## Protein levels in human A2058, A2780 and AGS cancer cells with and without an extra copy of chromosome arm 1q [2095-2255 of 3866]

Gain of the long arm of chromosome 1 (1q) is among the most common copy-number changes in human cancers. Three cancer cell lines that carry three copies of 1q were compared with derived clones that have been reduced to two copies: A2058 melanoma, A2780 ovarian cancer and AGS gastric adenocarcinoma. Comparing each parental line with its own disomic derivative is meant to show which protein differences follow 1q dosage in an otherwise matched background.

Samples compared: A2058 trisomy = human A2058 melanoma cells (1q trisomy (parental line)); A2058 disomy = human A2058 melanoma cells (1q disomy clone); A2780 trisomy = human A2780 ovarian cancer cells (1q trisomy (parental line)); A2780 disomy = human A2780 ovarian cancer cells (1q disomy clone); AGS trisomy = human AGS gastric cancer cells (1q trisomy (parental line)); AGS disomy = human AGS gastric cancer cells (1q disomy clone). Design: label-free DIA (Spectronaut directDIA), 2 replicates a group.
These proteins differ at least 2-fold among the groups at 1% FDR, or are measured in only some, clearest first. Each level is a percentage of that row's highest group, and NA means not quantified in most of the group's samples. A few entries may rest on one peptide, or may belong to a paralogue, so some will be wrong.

gene,protein name,A2058 trisomy,A2058 disomy,A2780 trisomy,A2780 disomy,AGS trisomy,AGS disomy
CALU,Calumenin,92,100,39,44,41,48
PLS3,Plastin-3,100,88,42,64,80,90
PPP4R3A,Serine/threonine-protein phosphatase 4 regulatory subunit 3A,48,41,73,64,100,98
MARS2,"Methionine--tRNA ligase, mitochondrial",100,80,39,39,58,64
ISOC1,Isochorismatase domain-containing protein 1,56,53,97,42,100,87
MRPS27,Small ribosomal subunit protein mS27,81,78,100,98,42,44
FN3KRP,Ketosamine-3-kinase,38,29,73,100,42,41
DOCK1,Dedicator of cytokinesis protein 1,60,43,100,78,40,34
ACTR5,Actin-related protein 5,44,46,37,33,100,94
LDAH,Lipid droplet-associated hydrolase,97,51,18,15,87,100
GTPBP2,GTP-binding protein 2,84,56,100,89,65,30
PPME1,Protein phosphatase methylesterase 1,59,54,63,100,38,38
TXNL4A,Thioredoxin-like protein 4A,78,54,87,100,39,35
CLCN5,H(+)/Cl(-) exchange transporter 5,43,33,34,43,100,93
PRKAA1,5'-AMP-activated protein kinase catalytic subunit alpha-1,79,100,45,57,43,44
ACOX3,Peroxisomal acyl-coenzyme A oxidase 3,46,46,53,38,100,78
SCAMP2,Secretory carrier-associated membrane protein 2,42,57,37,49,90,100
REPIN1,DNA-binding protein REPIN1,59,100,46,66,28,27
NFKBIE,NF-kappa-B inhibitor epsilon,100,84,79,80,43,27
ERG28,Ergosterol biosynthetic protein 28 homolog,37,43,49,34,70,100
CEP97,Centrosomal protein of 97 kDa,96,81,85,100,43,37
SUN2,SUN domain-containing protein 2,53,94,43,21,76,100
TBC1D1,TBC1 domain family member 1,79,100,22,37,61,50
ARHGEF11,Rho guanine nucleotide exchange factor 11,100,45,55,41,54,33
SSBP4,Single-stranded DNA-binding protein 4,40,29,93,100,32,23
IFT140,Intraflagellar transport protein 140 homolog,37,39,100,95,19,NA
NSFL1C,NSFL1 cofactor p47,45,53,46,42,91,100
ZRANB3,DNA annealing helicase and endonuclease ZRANB3,25,25,100,70,18,NA
DAPK3,Death-associated protein kinase 3,46,54,35,49,88,100
AK4,"Adenylate kinase 4, mitochondrial",34,41,34,51,86,100
TIMP1,Metalloproteinase inhibitor 1,34,78,43,62,90,100
SLC6A6,Sodium- and chloride-dependent taurine transporter,66,100,34,32,29,35
PDXDC1,Pyridoxal-dependent decarboxylase domain-containing protein 1,66,51,43,48,100,96
DHX33,ATP-dependent RNA helicase DHX33,100,89,76,73,41,43
GPRC5A,Retinoic acid-induced protein 3,24,44,60,62,73,100
CA2,Carbonic anhydrase 2,26,NA,81,75,100,89
FADS1,Acyl-CoA (8-3)-desaturase,37,38,100,79,NA,23
UBE2C,Ubiquitin-conjugating enzyme E2 C,43,52,59,46,100,92
RAB11FIP4,Rab11 family-interacting protein 4,23,NA,50,24,94,100
TSPAN3,Tetraspanin-3,89,100,80,93,27,31
MDFIC,MyoD family inhibitor domain-containing protein,70,100,23,28,NA,NA
MAD2L1,Mitotic spindle assembly checkpoint protein MAD2A,65,62,100,94,45,40
NADSYN1,Glutamine-dependent NAD(+) synthetase,37,39,35,47,100,86
KBTBD2,Kelch repeat and BTB domain-containing protein 2,98,100,52,48,35,38
PEX11B,Peroxisomal membrane protein 11B,54,31,54,58,100,62
RIOX1,Ribosomal oxygenase 1,55,41,74,69,100,92
MAOB,Amine oxidase [flavin-containing] B,NA,23,NA,NA,66,100
NRGN,Neurogranin,41,58,97,100,17,19
TKT,Transketolase,91,100,36,42,67,71
MSLN,Mesothelin,36,38,28,38,90,100
AKT2,RAC-beta serine/threonine-protein kinase,43,40,50,52,100,100
ARB2A,Cotranscriptional regulator ARB2A,71,63,56,33,82,100
TAGLN3,Transgelin-3,51,27,25,20,100,83
LAMA2,Laminin subunit alpha-2,58,31,82,100,25,28
ARPC5L,Actin-related protein 2/3 complex subunit 5-like protein,69,89,38,41,83,100
USP32,Ubiquitin carboxyl-terminal hydrolase 32,88,66,87,100,36,38
MCC,Colorectal mutant cancer protein,100,67,20,20,NA,NA
STXBP4,Syntaxin-binding protein 4,56,40,100,77,42,30
PIP5K1A,Phosphatidylinositol 4-phosphate 5-kinase type-1 alpha,55,42,100,92,39,47
PUM2,Pumilio homolog 2,61,57,94,100,47,42
NABP1,SOSS complex subunit B2,25,43,NA,NA,100,93
CRLF3,Cytokine receptor-like factor 3,36,39,48,100,36,40
WDR37,WD repeat-containing protein 37,97,100,45,60,39,35
ZEB2,Zinc finger E-box-binding homeobox 2,100,72,18,49,NA,NA
ATAD3B,ATPase family AAA domain-containing protein 3B,46,40,61,74,90,100
ORMDL2,ORM1-like protein 2,25,29,30,22,67,100
STK26,Serine/threonine-protein kinase 26,53,42,92,100,57,56
NBR1,Next to BRCA1 gene 1 protein,32,100,32,40,22,20
KPNA2,Importin subunit alpha-1,87,86,100,97,44,48
PSME2,Proteasome activator complex subunit 2,54,69,34,39,100,69
PHC1,Polyhomeotic-like protein 1,31,60,100,84,39,23
CHMP2A,Charged multivesicular body protein 2a,44,53,37,45,100,86
CRTAP,Cartilage-associated protein,79,82,76,100,37,49
NOVA1,RNA-binding protein Nova-1,14,NA,42,100,NA,NA
SIK3,Serine/threonine-protein kinase SIK3,33,29,83,84,96,100
ATP6V1C1,V-type proton ATPase subunit C 1,100,82,49,60,42,42
DGKA,Diacylglycerol kinase alpha,66,71,41,41,81,100
CHCHD7,Coiled-coil-helix-coiled-coil-helix domain-containing protein 7,46,57,23,NA,100,77
FASTKD1,"FAST kinase domain-containing protein 1, mitochondrial",89,67,98,100,56,36
STK10,Serine/threonine-protein kinase 10,90,100,43,53,57,80
LLGL2,LLGL scribble cell polarity complex component 2,26,32,27,26,97,100
CHAF1B,Chromatin assembly factor 1 subunit B,64,49,100,83,42,38
LATS1,Serine/threonine-protein kinase LATS1,96,87,100,89,30,43
PTPRF,Receptor-type tyrosine-protein phosphatase F,54,100,63,30,66,87
DUT,"Deoxyuridine 5'-triphosphate nucleotidohydrolase, mitochondrial",45,42,100,80,38,38
ARAP3,"Arf-GAP with Rho-GAP domain, ANK repeat and PH domain-containing protein 3",40,100,NA,69,24,14
ABHD6,Monoacylglycerol lipase ABHD6,46,41,28,34,94,100
ODF2,Outer dense fiber protein 2,13,30,100,83,44,NA
GGT7,Glutathione hydrolase 7,74,100,45,53,20,32
TANK,TRAF family member-associated NF-kappa-B activator,67,100,67,49,41,30
ZNF771,Zinc finger protein 771,33,25,100,64,NA,NA
OGDH,2-oxoglutarate dehydrogenase complex component E1,88,85,40,53,78,100
DDR2,Discoidin domain-containing receptor 2,28,35,100,32,24,21
NOP9,Nucleolar protein 9,40,41,53,60,100,95
NEDD4,E3 ubiquitin-protein ligase NEDD4,70,100,65,75,36,38
KIAA1217,Sickle tail protein homolog,NA,18,100,23,92,74
NCOA4,Nuclear receptor coactivator 4,37,100,37,51,30,30
SCAF4,SR-related and CTD-associated factor 4,58,40,100,98,94,96
RELA,Transcription factor p65,95,100,85,83,55,44
GTF3C3,General transcription factor 3C polypeptide 3,42,44,100,94,53,50
CHTF8,Chromosome transmission fidelity protein 8 homolog,58,61,97,100,36,38
MT-ND5,NADH-ubiquinone oxidoreductase chain 5,32,26,65,100,45,38
LRRC8C,Volume-regulated anion channel subunit LRRC8C,41,58,23,91,NA,100
KNTC1,Kinetochore-associated protein 1,77,68,100,86,52,40
PTPRD,Receptor-type tyrosine-protein phosphatase delta,60,100,99,64,35,43
HMG20B,SWI/SNF-related matrix-associated actin-dependent regulator of chromatin subfamily E member 1-related,51,40,100,75,54,33
TSC22D4,TSC22 domain family protein 4,100,81,39,46,39,59
SHROOM2,Protein Shroom2,100,67,NA,NA,NA,17
MAP1LC3A,Microtubule-associated protein 1 light chain 3 alpha,41,48,97,100,20,26
OS9,Protein OS-9,38,36,39,37,100,74
BICD1,Protein bicaudal D homolog 1,100,78,46,53,34,30
ITPK1,Inositol-tetrakisphosphate 1-kinase,78,42,50,64,85,100
SDF4,45 kDa calcium-binding protein,32,32,40,50,95,100
SFRP1,Secreted frizzled-related protein 1,100,49,17,NA,NA,NA
RCL1,RNA 3'-terminal phosphate cyclase-like protein,63,61,100,100,48,44
SPINDOC,Spindlin interactor and repressor of chromatin-binding protein,54,58,81,100,34,38
PUS7,Pseudouridylate synthase 7 homolog,96,80,100,93,52,42
SLC25A11,Mitochondrial 2-oxoglutarate/malate carrier protein,100,100,66,65,47,42
MSRB2,"Methionine-R-sulfoxide reductase B2, mitochondrial",80,34,92,100,68,62
DNASE1L1,Deoxyribonuclease-1-like 1,35,47,18,NA,65,100
GPNMB,Transmembrane glycoprotein NMB,100,28,NA,NA,NA,NA
CD63,CD63 antigen,99,100,38,44,42,77
USP19,Ubiquitin carboxyl-terminal hydrolase 19,84,100,43,46,43,41
PBX2,Pre-B-cell leukemia transcription factor 2,70,46,100,75,30,32
LMBRD1,Lysosomal cobalamin transport escort protein LMBD1,71,55,26,48,100,83
CLPTM1,Putative lipid scramblase CLPTM1,36,44,35,25,76,100
PXDN,Peroxidasin homolog,100,95,17,NA,46,NA
ABCA3,Phospholipid-transporting ATPase ABCA3,22,21,66,100,NA,17
HAT1,Histone acetyltransferase type B catalytic subunit,54,49,100,90,42,40
DACT3,Dapper homolog 3,NA,NA,100,21,NA,NA
GNL1,Guanine nucleotide-binding protein-like 1,100,96,56,57,40,50
MRPS34,Small ribosomal subunit protein mS34,88,79,100,90,43,44
NDUFAF1,"Complex I intermediate-associated protein 30, mitochondrial",50,44,100,93,34,37
PLCG2,"1-phosphatidylinositol 4,5-bisphosphate phosphodiesterase gamma-2",NA,NA,NA,NA,26,100
TMEM205,Transmembrane protein 205,26,66,66,80,79,100
SNUPN,Snurportin-1,83,57,81,100,37,29
PPP3R1,Calcineurin subunit B type 1,68,72,49,37,100,87
RCOR3,REST corepressor 3,47,36,100,66,57,52
MPZL2,Myelin protein zero-like protein 2,NA,26,NA,NA,87,100
TMEM132A,Transmembrane protein 132A,34,85,100,79,34,47
SPHK2,Sphingosine kinase 2,48,47,26,28,100,79
CD46,Membrane cofactor protein,45,52,31,32,100,89
LGALS4,Galectin-4,NA,NA,NA,NA,100,19
CASP3,Caspase-3,49,39,52,57,77,100
VPS50,Syndetin,98,100,40,44,67,60
GXYLT2,Glucoside xylosyltransferase 2,24,25,100,71,NA,NA
DPY19L4,Probable C-mannosyltransferase DPY19L4,71,100,48,26,24,28
LTV1,Protein LTV1 homolog,46,41,85,100,50,45
CDC45,Cell division control protein 45 homolog,44,42,100,77,32,34
POLG2,DNA polymerase subunit gamma-2,87,100,95,96,44,40
ATP2B1,Plasma membrane calcium-transporting ATPase 1,47,100,47,40,43,40
CHMP2B,Charged multivesicular body protein 2b,34,35,100,81,76,89
SUV39H1,Histone-lysine N-methyltransferase SUV39H1,34,38,100,63,29,17
QPCT,Glutaminyl-peptide cyclotransferase,100,37,28,30,NA,NA
VKORC1,Vitamin K epoxide reductase complex subunit 1,85,100,28,24,24,45
DNMT3B,DNA (cytosine-5)-methyltransferase 3B,NA,23,100,86,58,49
NT5C2,Cytosolic purine 5'-nucleotidase,42,47,72,83,97,100
RIC8B,Chaperone Ric-8B,70,100,62,65,24,29
MICU2,"Calcium uptake protein 2, mitochondrial",57,72,41,50,94,100
NPC2,NPC intracellular cholesterol transporter 2,38,46,41,75,86,100
PNKD,Probable thioesterase PNKD,75,100,51,86,30,27